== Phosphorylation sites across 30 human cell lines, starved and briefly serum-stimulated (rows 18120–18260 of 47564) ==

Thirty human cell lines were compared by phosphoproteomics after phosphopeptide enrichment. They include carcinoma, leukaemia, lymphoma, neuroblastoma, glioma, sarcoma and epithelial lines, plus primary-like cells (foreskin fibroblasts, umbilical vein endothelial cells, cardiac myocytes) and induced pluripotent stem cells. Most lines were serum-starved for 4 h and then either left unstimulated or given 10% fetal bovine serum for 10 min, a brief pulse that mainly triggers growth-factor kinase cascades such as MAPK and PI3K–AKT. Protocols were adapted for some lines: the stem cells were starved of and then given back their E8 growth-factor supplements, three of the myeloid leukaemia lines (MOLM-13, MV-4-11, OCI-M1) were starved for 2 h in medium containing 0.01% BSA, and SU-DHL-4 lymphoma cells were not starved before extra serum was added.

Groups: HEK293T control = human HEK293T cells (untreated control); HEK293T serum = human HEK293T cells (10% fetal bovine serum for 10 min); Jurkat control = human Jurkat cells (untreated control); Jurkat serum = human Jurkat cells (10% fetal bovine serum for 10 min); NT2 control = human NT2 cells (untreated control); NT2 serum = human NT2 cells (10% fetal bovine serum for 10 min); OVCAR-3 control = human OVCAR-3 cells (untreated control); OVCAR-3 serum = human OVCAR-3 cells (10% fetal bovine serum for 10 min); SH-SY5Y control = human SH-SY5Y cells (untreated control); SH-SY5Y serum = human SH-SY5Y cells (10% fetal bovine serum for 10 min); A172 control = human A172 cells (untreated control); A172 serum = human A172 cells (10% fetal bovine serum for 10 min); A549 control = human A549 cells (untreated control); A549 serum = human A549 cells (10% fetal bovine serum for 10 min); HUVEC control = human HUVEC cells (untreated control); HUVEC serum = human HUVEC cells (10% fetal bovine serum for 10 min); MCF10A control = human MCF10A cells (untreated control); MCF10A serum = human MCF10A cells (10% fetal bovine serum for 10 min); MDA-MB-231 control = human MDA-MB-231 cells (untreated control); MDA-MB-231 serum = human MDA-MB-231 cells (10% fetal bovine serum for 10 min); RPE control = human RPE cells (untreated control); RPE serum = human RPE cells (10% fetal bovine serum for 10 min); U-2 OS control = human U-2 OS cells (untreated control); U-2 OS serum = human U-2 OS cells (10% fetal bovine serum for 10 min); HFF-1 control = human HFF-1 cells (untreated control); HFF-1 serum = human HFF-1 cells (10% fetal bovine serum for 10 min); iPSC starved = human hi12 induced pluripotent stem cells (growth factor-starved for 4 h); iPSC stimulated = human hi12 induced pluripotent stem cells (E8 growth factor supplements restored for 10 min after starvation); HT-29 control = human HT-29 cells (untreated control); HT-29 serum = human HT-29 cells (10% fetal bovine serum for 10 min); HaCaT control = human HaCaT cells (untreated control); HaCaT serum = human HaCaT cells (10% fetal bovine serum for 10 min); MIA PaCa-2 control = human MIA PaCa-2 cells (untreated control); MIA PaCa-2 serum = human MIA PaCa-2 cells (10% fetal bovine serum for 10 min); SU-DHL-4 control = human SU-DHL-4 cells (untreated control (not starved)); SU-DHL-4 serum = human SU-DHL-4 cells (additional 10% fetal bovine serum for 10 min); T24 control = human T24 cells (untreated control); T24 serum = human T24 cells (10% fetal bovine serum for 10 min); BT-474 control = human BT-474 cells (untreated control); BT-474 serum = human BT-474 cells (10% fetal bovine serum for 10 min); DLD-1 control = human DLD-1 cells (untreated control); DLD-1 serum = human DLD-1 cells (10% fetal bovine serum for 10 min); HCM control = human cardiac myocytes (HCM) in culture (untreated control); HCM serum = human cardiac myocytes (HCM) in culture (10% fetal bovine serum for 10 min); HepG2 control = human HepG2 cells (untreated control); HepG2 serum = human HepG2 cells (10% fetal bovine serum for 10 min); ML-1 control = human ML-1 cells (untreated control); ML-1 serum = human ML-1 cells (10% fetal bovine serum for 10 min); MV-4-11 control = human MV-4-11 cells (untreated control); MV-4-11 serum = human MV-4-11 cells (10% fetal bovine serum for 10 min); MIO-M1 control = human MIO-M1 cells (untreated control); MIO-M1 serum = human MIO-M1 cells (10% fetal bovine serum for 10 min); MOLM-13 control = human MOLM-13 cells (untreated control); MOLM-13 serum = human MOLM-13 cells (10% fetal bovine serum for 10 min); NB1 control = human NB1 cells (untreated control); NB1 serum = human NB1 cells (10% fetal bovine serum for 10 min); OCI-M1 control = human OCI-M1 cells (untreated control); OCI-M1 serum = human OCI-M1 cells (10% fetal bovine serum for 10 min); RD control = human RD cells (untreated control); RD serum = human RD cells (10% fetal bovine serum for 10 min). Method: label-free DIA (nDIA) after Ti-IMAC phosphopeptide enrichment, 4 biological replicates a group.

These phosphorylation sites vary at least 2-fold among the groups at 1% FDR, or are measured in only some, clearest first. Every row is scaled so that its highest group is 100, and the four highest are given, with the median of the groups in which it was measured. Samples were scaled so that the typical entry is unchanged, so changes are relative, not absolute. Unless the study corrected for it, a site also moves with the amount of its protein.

Gene name	Residue	Accession	Protein name	Levels
KNL1	S1076	Q8NG31	Outer kinetochore KNL1 complex subunit KNL1	DLD-1 serum (100), U-2 OS serum (54), HaCaT serum (52), NB1 serum (49), median of 58 (21)
FHOD1	S498	Q9Y613	FH1/FH2 domain-containing protein 1	ML-1 serum (100), RPE serum (85), MIO-M1 serum (76), NB1 serum (73), median of 60 (24)
ZNF521	S1104	Q96K83	Zinc finger protein 521	HCM control (100), HCM serum (75), RD control (59), HUVEC serum (55), median of 22 (18)
SRFBP1	S367	Q8NEF9	Serum response factor-binding protein 1	HCM control (100), HT-29 control (38), ML-1 control (30), HT-29 serum (27), median of 48 (3)
GEMIN7	T3	Q9H840	Gem-associated protein 7	SH-SY5Y control (100), A549 control (71), SH-SY5Y serum (70), HEK293T control (63), median of 60 (19)
HDAC6	S22	Q9UBN7	Protein deacetylase HDAC6	HT-29 serum (100), HT-29 control (98), T24 control (81), Jurkat control (76), median of 60 (31)
STK10	T952	O94804	Serine/threonine-protein kinase 10	MCF10A serum (100), MIO-M1 serum (94), HCM serum (93), MV-4-11 serum (92), median of 60 (23)
NASP	S397	P49321	Nuclear autoantigenic sperm protein	NT2 control (100), NT2 serum (88), SH-SY5Y control (54), iPSC starved (52), median of 34 (19)
DLAT	S80	P10515	Dihydrolipoyllysine-residue acetyltransferase component of pyruvate dehydrogenase complex, mitochondrial	OCI-M1 serum (100), OCI-M1 control (84), DLD-1 control (38), DLD-1 serum (37), median of 18 (14)
POLR3D	T12	P05423	DNA-directed RNA polymerase III subunit RPC4	MV-4-11 serum (100), OCI-M1 serum (94), OCI-M1 control (83), MCF10A serum (77), median of 24 (52)
KMT2D	S4325	O14686	Histone-lysine N-methyltransferase 2D	SU-DHL-4 control (100), SU-DHL-4 serum (95), MV-4-11 control (91), HT-29 control (77), median of 60 (33)
SLX4	S1044	Q8IY92	Structure-specific endonuclease subunit SLX4	SU-DHL-4 control (100), NT2 control (92), SU-DHL-4 serum (81), HEK293T control (80), median of 60 (24)
TANC2	S238	Q9HCD6	Protein TANC2	HFF-1 control (100), MCF10A control (100), U-2 OS control (80), MCF10A serum (64), median of 46 (30)
HIRA	S538	P54198	Protein HIRA	MV-4-11 serum (100), MV-4-11 control (100), SU-DHL-4 control (75), SU-DHL-4 serum (39), median of 14 (11)
PHF3	S680	Q92576	PHD finger protein 3	MCF10A serum (100), U-2 OS serum (59), Jurkat serum (58), HepG2 serum (39), median of 28 (25)
SND1	S781	Q7KZF4	Staphylococcal nuclease domain-containing protein 1	SU-DHL-4 control (100), MOLM-13 serum (90), MOLM-13 control (88), ML-1 serum (78), median of 60 (16)
SRGAP3	S1011	O43295	SLIT-ROBO Rho GTPase-activating protein 3	MCF10A serum (100), MCF10A control (36), ML-1 serum (8), OVCAR-3 serum (7), median of 14 (<1)
GTSE1	S496	Q9NYZ3	G2 and S phase-expressed protein 1	T24 serum (100), U-2 OS serum (53), T24 control (43), ML-1 serum (42), median of 38 (8)
CLOCK	T461	O15516	Circadian locomoter output cycles protein kaput	DLD-1 serum (100), DLD-1 control (90), MCF10A serum (86), MCF10A control (70), median of 34 (25)
ABCC5	S60	O15440	ATP-binding cassette sub-family C member 5	iPSC starved (100), NT2 control (86), iPSC stimulated (85), NT2 serum (60), median of 36 (13)
DLGAP5	S627	Q15398	Disks large-associated protein 5	OVCAR-3 control (100), OVCAR-3 serum (81), RD serum (46), RD control (31), median of 24 (16)
MAP7D2	S315	Q96T17	MAP7 domain-containing protein 2	NB1 control (100), NB1 serum (91), HEK293T control (91), HEK293T serum (69), median of 16 (26)
XRCC1	S199	P18887	DNA repair protein XRCC1	HT-29 control (100), HT-29 serum (96), Jurkat control (80), A549 control (68), median of 30 (43)
KIF26B	T1595	Q2KJY2	Kinesin-like protein KIF26B	NB1 control (100), SH-SY5Y control (43), NB1 serum (42), SH-SY5Y serum (41), median of 10 (1)
MAST4	S1909	O15021	Microtubule-associated serine/threonine-protein kinase 4	HUVEC control (100), MCF10A serum (95), HUVEC serum (81), MCF10A control (65), median of 28 (10)
PRAG1	Y132	Q86YV5	Inactive tyrosine-protein kinase PRAG1	A549 control (100), SU-DHL-4 serum (95), A549 serum (90), SU-DHL-4 control (78), median of 16 (10)
SOX4	S81	Q06945	Transcription factor SOX-4	SH-SY5Y serum (100), SH-SY5Y control (85), NB1 serum (35), NB1 control (29), median of 22 (8)
WDR13	S79	Q9H1Z4	WD repeat-containing protein 13	HCM control (100), HT-29 control (79), MCF10A control (75), HT-29 serum (73), median of 50 (33)
RBM20	S801	Q5T481	RNA-binding protein 20	NB1 control (100), NB1 serum (76), SH-SY5Y control (49), HEK293T control (45), median of 14 (13)
SLBP	S7	Q14493	Histone RNA hairpin-binding protein	SU-DHL-4 control (100), SU-DHL-4 serum (98), MOLM-13 control (90), Jurkat serum (84), median of 38 (21)
SYN2	S542	Q92777	Synapsin-2	NB1 serum (100), NB1 control (67), NT2 serum (9), NT2 control (7), median of 16 (2)
OSBP	S379	P22059	Oxysterol-binding protein 1	HFF-1 control (100), HFF-1 serum (71), HCM serum (64), HT-29 control (63), median of 60 (23)
KIAA0930	T290	Q6ICG6	Uncharacterized protein KIAA0930	MV-4-11 control (100), MV-4-11 serum (92), MOLM-13 control (59), T24 control (58), median of 18 (25)
N4BP1	S300	O75113	NEDD4-binding protein 1	HaCaT serum (100), HCM serum (87), HFF-1 serum (72), MCF10A serum (67), median of 60 (27)
RGS14	S132	O43566	Regulator of G-protein signaling 14	Jurkat serum (100), Jurkat control (83), MV-4-11 serum (60), SU-DHL-4 control (49), median of 12 (44)
PACSIN3	T309	Q9UKS6	Protein kinase C and casein kinase substrate in neurons protein 3	HepG2 serum (100), HepG2 control (69), RPE serum (17), BT-474 control (15), median of 22 (6)
DEAF1	S176	O75398	Deformed epidermal autoregulatory factor 1 homolog	HT-29 control (100), HT-29 serum (96), HEK293T control (84), HaCaT control (76), median of 60 (37)
ZEB2	S641	O60315	Zinc finger E-box-binding homeobox 2	MV-4-11 control (100), MOLM-13 control (98), MOLM-13 serum (90), MV-4-11 serum (80), median of 16 (31)
VAPB	S160	O95292	Vesicle-associated membrane protein-associated protein B/C	BT-474 serum (100), BT-474 control (96), T24 serum (64), HT-29 serum (57), median of 60 (19)
RTN4	S152	Q9NQC3	Reticulon-4	iPSC starved (100), HT-29 control (95), HT-29 serum (80), ML-1 control (52), median of 10 (30)
LARP1	S1089	Q6PKG0	La-related protein 1	MCF10A serum (100), HCM serum (81), ML-1 serum (49), HCM control (32), median of 26 (5)
JUND	S27	P17535	Transcription factor JunD	MOLM-13 serum (100), MOLM-13 control (88), MV-4-11 control (73), MV-4-11 serum (69), median of 46 (21)
KMT2E	S1002	Q8IZD2	Inactive histone-lysine N-methyltransferase 2E	HT-29 control (100), HT-29 serum (94), BT-474 serum (88), SH-SY5Y serum (86), median of 44 (45)
SRRM1	S715	Q8IYB3	Serine/arginine repetitive matrix protein 1	HEK293T control (100), HEK293T serum (67), MV-4-11 control (52), HepG2 control (52), median of 60 (11)
SRRM1	S713	Q8IYB3	Serine/arginine repetitive matrix protein 1	HEK293T control (100), HEK293T serum (67), MV-4-11 control (52), HepG2 control (52), median of 60 (11)
SRCIN1	Y396	Q9C0H9	SRC kinase signaling inhibitor 1	BT-474 serum (100), BT-474 control (77), HepG2 control (<1), HepG2 serum (<1), median of 6 (<1)
PDZRN3	Y822	Q9UPQ7	E3 ubiquitin-protein ligase PDZRN3	HCM control (100), HCM serum (95), NB1 control (71), NB1 serum (52), median of 14 (16)
APC	S2125	P25054	Adenomatous polyposis coli protein	OVCAR-3 control (100), OVCAR-3 serum (76), U-2 OS control (69), U-2 OS serum (69), median of 50 (30)
TJP1	S1198	Q07157	Tight junction protein 1	HFF-1 serum (100), HT-29 serum (83), HUVEC serum (53), T24 serum (47), median of 44 (12)
ARHGEF2	S174	Q92974	Rho guanine nucleotide exchange factor 2	A172 control (100), SU-DHL-4 control (72), MCF10A control (71), SU-DHL-4 serum (69), median of 60 (27)
RAB3A	S190	P20336	Ras-related protein Rab-3A	NB1 serum (100), NB1 control (88), SH-SY5Y serum (72), SH-SY5Y control (65), median of 26 (8)
MTOR	S2481	P42345	Serine/threonine-protein kinase mTOR	HCM serum (100), A172 serum (89), BT-474 serum (79), BT-474 control (78), median of 58 (29)
CLTC	S1341	Q00610	Clathrin heavy chain 1	OCI-M1 serum (100), OCI-M1 control (92), BT-474 serum (51), BT-474 control (42), median of 20 (8)
PTPRF	S1299	P10586	Receptor-type tyrosine-protein phosphatase F	T24 serum (100), MIA PaCa-2 serum (72), MIA PaCa-2 control (46), A549 serum (42), median of 32 (13)
NOL8	S1099	Q76FK4	Nucleolar protein 8	Jurkat control (100), HaCaT serum (78), HaCaT control (72), Jurkat serum (71), median of 60 (27)
MECOM	S526	Q03112	Histone-lysine N-methyltransferase MECOM	HUVEC control (100), HUVEC serum (89), HT-29 control (59), HT-29 serum (54), median of 34 (21)
AKAP12	T608	Q02952	A-kinase anchor protein 12	HCM control (100), HCM serum (87), OVCAR-3 control (81), T24 serum (76), median of 34 (24)
TP53BP1	S1665	Q12888	TP53-binding protein 1	T24 control (100), RD serum (94), NB1 control (87), OVCAR-3 serum (72), median of 36 (45)
RHBDF1	S390	Q96CC6	Inactive rhomboid protein 1	HT-29 control (100), ML-1 serum (78), HT-29 serum (61), ML-1 control (54), median of 16 (20)
CEP89	S221	Q96ST8	Centrosomal protein of 89 kDa	MIO-M1 control (100), MIO-M1 serum (63), RPE control (43), A172 control (40), median of 34 (10)
PLEK	S117	P08567	Pleckstrin	MV-4-11 serum (100), MV-4-11 control (99), MOLM-13 control (91), MOLM-13 serum (86), median of 10 (21)
CROCC	S462	Q5TZA2	Rootletin	NT2 serum (100), RPE control (73), HUVEC serum (67), RPE serum (67), median of 20 (15)
WNK4	S1217	Q96J92	Serine/threonine-protein kinase WNK4	T24 control (100), T24 serum (79), HT-29 control (21), HT-29 serum (21), median of 20 (3)
ZFAND3	T112	Q9H8U3	AN1-type zinc finger protein 3	RD control (100), RD serum (78), MIO-M1 control (75), OCI-M1 serum (58), median of 40 (13)
QSER1	Y493	Q2KHR3	Glutamine and serine-rich protein 1	NB1 control (100), RD control (86), MCF10A control (70), A549 serum (67), median of 40 (34)
SLAIN2	S234	Q9P270	SLAIN motif-containing protein 2	T24 control (100), T24 serum (68), U-2 OS control (59), OVCAR-3 control (59), median of 60 (25)
KIF22	S543	Q14807	Kinesin-like protein KIF22	OCI-M1 control (100), OCI-M1 serum (87), HEK293T control (79), MOLM-13 serum (78), median of 58 (48)
TRIM3	S437	O75382	Tripartite motif-containing protein 3	SH-SY5Y control (100), SH-SY5Y serum (72), iPSC starved (59), HaCaT serum (56), median of 40 (5)
PKMYT1	S479	Q99640	Membrane-associated tyrosine- and threonine-specific cdc2-inhibitory kinase	Jurkat control (100), SH-SY5Y serum (81), Jurkat serum (76), HaCaT control (75), median of 48 (21)
RAB21	S143	Q9UL25	Ras-related protein Rab-21	SU-DHL-4 control (100), SU-DHL-4 serum (92), MCF10A control (67), MCF10A serum (63), median of 44 (18)
ZBTB6	S202	Q15916	Zinc finger and BTB domain-containing protein 6	NB1 control (100), SH-SY5Y control (85), NB1 serum (84), HepG2 serum (77), median of 60 (32)
CHCHD3	S50	Q9NX63	MICOS complex subunit MIC19	iPSC stimulated (100), iPSC starved (92), RPE control (75), RPE serum (70), median of 60 (32)
SLC2A6	S496	Q9UGQ3	Solute carrier family 2, facilitated glucose transporter member 6	HepG2 serum (100), HepG2 control (83), NB1 control (15), SU-DHL-4 control (11), median of 10 (5)
PIK3C2B	S225	O00750	Phosphatidylinositol 4-phosphate 3-kinase C2 domain-containing subunit beta	BT-474 control (100), HaCaT serum (84), DLD-1 control (56), HT-29 control (55), median of 20 (17)
XRCC6	S520	P12956	X-ray repair cross-complementing protein 6	HepG2 control (100), HepG2 serum (96), MOLM-13 serum (58), MOLM-13 control (52), median of 60 (12)
USP15	T226	Q9Y4E8	Ubiquitin carboxyl-terminal hydrolase 15	OCI-M1 control (100), OCI-M1 serum (89), Jurkat control (65), Jurkat serum (59), median of 58 (19)
GSK3B	S25	P49841	Glycogen synthase kinase-3 beta	HFF-1 control (100), ML-1 control (93), OVCAR-3 control (68), HCM control (60), median of 48 (27)
TEAD3	S11	Q99594	Transcriptional enhancer factor TEF-5	HFF-1 control (100), HFF-1 serum (91), RPE control (82), RPE serum (80), median of 52 (31)
CTDP1	S839	Q9Y5B0	RNA polymerase II subunit A C-terminal domain phosphatase	MV-4-11 serum (100), MV-4-11 control (93), HepG2 serum (56), BT-474 serum (52), median of 60 (20)
TFEB	S138	P19484	Transcription factor EB	SU-DHL-4 serum (100), SU-DHL-4 control (89), NB1 control (39), HepG2 control (25), median of 26 (9)
LMNA	S12	P02545	Prelamin-A/C	MIO-M1 serum (100), MCF10A control (87), MIO-M1 control (81), HFF-1 serum (79), median of 54 (31)
MVD	S211	P53602	Diphosphomevalonate decarboxylase	HepG2 serum (100), HepG2 control (90), MCF10A control (67), BT-474 control (48), median of 26 (10)
CSNK1D	S382	P48730	Casein kinase I isoform delta	HaCaT control (100), BT-474 control (90), HFF-1 control (84), BT-474 serum (70), median of 60 (30)
WASHC2A	S620	Q641Q2	WASH complex subunit 2A	A172 serum (100), RPE serum (63), U-2 OS serum (61), A172 control (54), median of 50 (15)
MKI67	S411	P46013	Proliferation marker protein Ki-67	OCI-M1 control (100), OVCAR-3 serum (92), OVCAR-3 control (86), OCI-M1 serum (71), median of 46 (21)
CDK5RAP2	S1238	Q96SN8	CDK5 regulatory subunit-associated protein 2	A172 control (100), OCI-M1 control (99), T24 control (93), A172 serum (90), median of 60 (31)
VCPIP1	T23	Q96JH7	Deubiquitinating protein VCPIP1	MOLM-13 control (100), MOLM-13 serum (54), MV-4-11 control (42), MV-4-11 serum (38), median of 22 (5)
ENO1	S263	P06733	Alpha-enolase	MCF10A serum (100), A549 serum (87), MCF10A control (87), MOLM-13 serum (85), median of 60 (32)
SPAG9	T418	O60271	C-Jun-amino-terminal kinase-interacting protein 4	MIA PaCa-2 control (100), MIA PaCa-2 serum (86), MDA-MB-231 serum (77), MDA-MB-231 control (71), median of 44 (23)
LDB3	T135	O75112	LIM domain-binding protein 3	NB1 control (100), NB1 serum (98), RPE serum (48), RPE control (39), median of 10 (12)
OSER1	S82	Q9NX31	Oxidative stress-responsive serine-rich protein 1	T24 control (100), T24 serum (72), HT-29 serum (71), Jurkat control (64), median of 42 (17)
OSER1	S84	Q9NX31	Oxidative stress-responsive serine-rich protein 1	T24 control (100), T24 serum (72), HT-29 serum (71), Jurkat control (64), median of 42 (17)
UBE2J1	S266	Q9Y385	Ubiquitin-conjugating enzyme E2 J1	SU-DHL-4 control (100), SU-DHL-4 serum (79), HFF-1 control (46), HUVEC serum (43), median of 60 (19)
TPR	S523	P12270	Nucleoprotein TPR	MOLM-13 serum (100), MOLM-13 control (93), OCI-M1 control (85), OCI-M1 serum (83), median of 60 (39)
VAPA	T170	Q9P0L0	Vesicle-associated membrane protein-associated protein A	HCM control (100), HCM serum (100), HepG2 serum (87), HepG2 control (67), median of 56 (8)
TBCD	S956	Q9BTW9	Tubulin-specific chaperone D	MIA PaCa-2 serum (100), MIA PaCa-2 control (98), A172 serum (35), A549 control (35), median of 28 (21)
CAMSAP3	S351	Q9P1Y5	Calmodulin-regulated spectrin-associated protein 3	HepG2 serum (100), HepG2 control (96), HT-29 serum (49), MCF10A serum (48), median of 30 (19)
MICALL1	S612	Q8N3F8	MICAL-like protein 1	MCF10A control (100), HaCaT control (96), SU-DHL-4 control (68), HT-29 control (66), median of 60 (27)
RIF1	S1162	Q5UIP0	Telomere-associated protein RIF1	Jurkat serum (100), Jurkat control (77), NT2 serum (65), NT2 control (62), median of 40 (21)
TNS2	S916	Q63HR2	Tensin-2	HUVEC control (100), HFF-1 control (93), ML-1 control (79), ML-1 serum (73), median of 20 (53)
DHX29	S192	Q7Z478	ATP-dependent RNA helicase DHX29	MDA-MB-231 control (100), iPSC stimulated (99), OCI-M1 control (69), iPSC starved (52), median of 34 (19)
PKP4	T198	Q99569	Plakophilin-4	HFF-1 control (100), HCM serum (84), HCM control (82), ML-1 control (60), median of 36 (19)
KAT6A	S1001	Q92794	Histone acetyltransferase KAT6A	OCI-M1 serum (100), OCI-M1 control (95), SU-DHL-4 serum (91), SU-DHL-4 control (91), median of 58 (19)
TACC2	S749	O95359	Transforming acidic coiled-coil-containing protein 2	HaCaT serum (100), OVCAR-3 serum (78), OVCAR-3 control (46), DLD-1 serum (23), median of 8 (17)
PHLDB2	S71	Q86SQ0	Pleckstrin homology-like domain family B member 2	RD control (100), RD serum (94), T24 control (65), MDA-MB-231 control (44), median of 36 (9)
KLF12	Y48	Q9Y4X4	Krueppel-like factor 12	SU-DHL-4 serum (100), SH-SY5Y serum (70), Jurkat serum (54), U-2 OS control (43), median of 30 (13)
GPI	S455	P06744	Glucose-6-phosphate isomerase	HCM serum (100), HCM control (85), NB1 control (63), HepG2 serum (62), median of 60 (26)
PLPPR4	S547	Q7Z2D5	Phospholipid phosphatase-related protein type 4	HFF-1 control (100), HFF-1 serum (80), SH-SY5Y serum (50), SH-SY5Y control (45), median of 10 (15)
CHAMP1	S386	Q96JM3	Chromosome alignment-maintaining phosphoprotein 1	SH-SY5Y control (100), NT2 control (95), U-2 OS serum (94), SU-DHL-4 serum (92), median of 60 (42)
CHAMP1	S382	Q96JM3	Chromosome alignment-maintaining phosphoprotein 1	SH-SY5Y control (100), NT2 control (95), U-2 OS serum (94), SU-DHL-4 serum (92), median of 60 (42)
ADD1	S366	P35611	Alpha-adducin	HCM serum (100), HCM control (98), DLD-1 control (76), DLD-1 serum (66), median of 60 (25)
RAI2	S333	Q9Y5P3	Retinoic acid-induced protein 2	BT-474 control (100), BT-474 serum (95), HCM serum (47), HCM control (45), median of 8 (5)
DOCK9	S32	Q9BZ29	Dedicator of cytokinesis protein 9	ML-1 control (100), ML-1 serum (100), MCF10A serum (75), MCF10A control (46), median of 36 (21)
SCRIB	S1625	Q14160	Protein scribble homolog	MCF10A serum (100), U-2 OS control (77), U-2 OS serum (74), MCF10A control (70), median of 36 (35)
FAM124A	S362	Q86V42	Protein FAM124A	iPSC starved (100), iPSC stimulated (90), NT2 control (27), NT2 serum (23), median of 14 (11)
VPS13D	S1765	Q5THJ4	Intermembrane lipid transfer protein VPS13D	Jurkat serum (100), OVCAR-3 serum (99), U-2 OS serum (93), Jurkat control (88), median of 50 (18)
CEP170B	S988	Q9Y4F5	Centrosomal protein of 170 kDa protein B	HaCaT control (100), HaCaT serum (69), A172 control (54), DLD-1 control (52), median of 42 (16)
TBC1D5	S554	Q92609	TBC1 domain family member 5	A172 serum (100), A172 control (100), MIO-M1 control (91), MIO-M1 serum (87), median of 60 (39)
USPL1	S200	Q5W0Q7	SUMO-specific isopeptidase USPL1	NT2 control (100), NT2 serum (96), A549 control (93), A549 serum (90), median of 50 (28)
HIVEP1	S148	P15822	Zinc finger protein 40	MIA PaCa-2 control (100), HaCaT control (56), HEK293T control (53), HT-29 control (51), median of 42 (12)
EFNB2	S268	P52799	Ephrin-B2	ML-1 control (100), ML-1 serum (94), RPE serum (62), MDA-MB-231 control (46), median of 22 (20)
HSPH1	S43	Q92598	Heat shock protein 105 kDa	HepG2 control (100), SU-DHL-4 control (58), MOLM-13 control (53), SU-DHL-4 serum (52), median of 24 (16)
VGF	S420	O15240	Neurosecretory protein VGF	NB1 serum (100), NB1 control (98), NT2 serum (10), iPSC stimulated (9), median of 10 (4)
APC	S2512	P25054	Adenomatous polyposis coli protein	HepG2 control (100), OVCAR-3 control (59), HEK293T control (45), HepG2 serum (43), median of 48 (12)
EIF2A	T5	Q9BY44	Eukaryotic translation initiation factor 2A	DLD-1 control (100), HepG2 serum (94), HepG2 control (86), DLD-1 serum (85), median of 56 (27)
ATP6V1A	S384	P38606	V-type proton ATPase catalytic subunit A	OCI-M1 control (100), OCI-M1 serum (99), MOLM-13 serum (94), MOLM-13 control (79), median of 30 (14)
CDKL5	S446	O76039	Cyclin-dependent kinase-like 5	ML-1 serum (100), ML-1 control (95), iPSC starved (84), iPSC stimulated (61), median of 40 (16)
AKAP13	S790	Q12802	A-kinase anchor protein 13	A549 control (100), A549 serum (84), A172 control (80), iPSC starved (76), median of 60 (39)
TBC1D10C	T415	Q8IV04	Carabin	ML-1 serum (100), ML-1 control (88), SU-DHL-4 control (74), SU-DHL-4 serum (29), median of 14 (3)
CDCA3	S199	Q99618	Cell division cycle-associated protein 3	MDA-MB-231 serum (100), MDA-MB-231 control (97), OVCAR-3 control (76), NT2 control (68), median of 52 (27)
GATAD2B	S122	Q8WXI9	Transcriptional repressor p66-beta	NB1 serum (100), NB1 control (93), A172 control (51), OCI-M1 control (49), median of 60 (19)
C2CD5	S659	Q86YS7	C2 domain-containing protein 5	NT2 serum (100), RPE serum (67), HaCaT control (66), NT2 control (65), median of 60 (28)
SH3PXD2A	S1052	Q5TCZ1	SH3 and PX domain-containing protein 2A	HFF-1 serum (100), U-2 OS serum (40), U-2 OS control (34), RD serum (29), median of 22 (8)
GDAP2	S307	Q9NXN4	Ganglioside-induced differentiation-associated protein 2	HFF-1 serum (100), ML-1 serum (31), HCM serum (27), OVCAR-3 control (27), median of 24 (4)
SART1	T430	O43290	U4/U6.U5 tri-snRNP-associated protein 1	A172 serum (100), U-2 OS serum (96), A549 serum (79), SH-SY5Y serum (77), median of 52 (13)
TJP1	S899	Q07157	Tight junction protein 1	HFF-1 serum (100), A549 serum (70), RPE serum (65), HCM serum (64), median of 50 (22)
SRRM2	S1727	Q9UQ35	Serine/arginine repetitive matrix protein 2	SU-DHL-4 control (100), SU-DHL-4 serum (94), MOLM-13 control (6), NT2 control (5), median of 12 (3)
BLTP3B	S418	A0JNW5	Bridge-like lipid transfer protein family member 3B	MOLM-13 control (100), MDA-MB-231 control (92), MDA-MB-231 serum (86), MV-4-11 control (86), median of 60 (31)
BLTP3B	S414	A0JNW5	Bridge-like lipid transfer protein family member 3B	MOLM-13 control (100), MDA-MB-231 control (92), MDA-MB-231 serum (86), MV-4-11 control (84), median of 60 (29)
KIF16B	S566	Q96L93	Kinesin-like protein KIF16B	HFF-1 serum (100), A549 serum (61), MCF10A serum (58), ML-1 serum (54), median of 60 (22)
SRGAP2	S884	O75044	SLIT-ROBO Rho GTPase-activating protein 2	MIO-M1 control (100), MIO-M1 serum (90), ML-1 control (78), DLD-1 serum (75), median of 48 (26)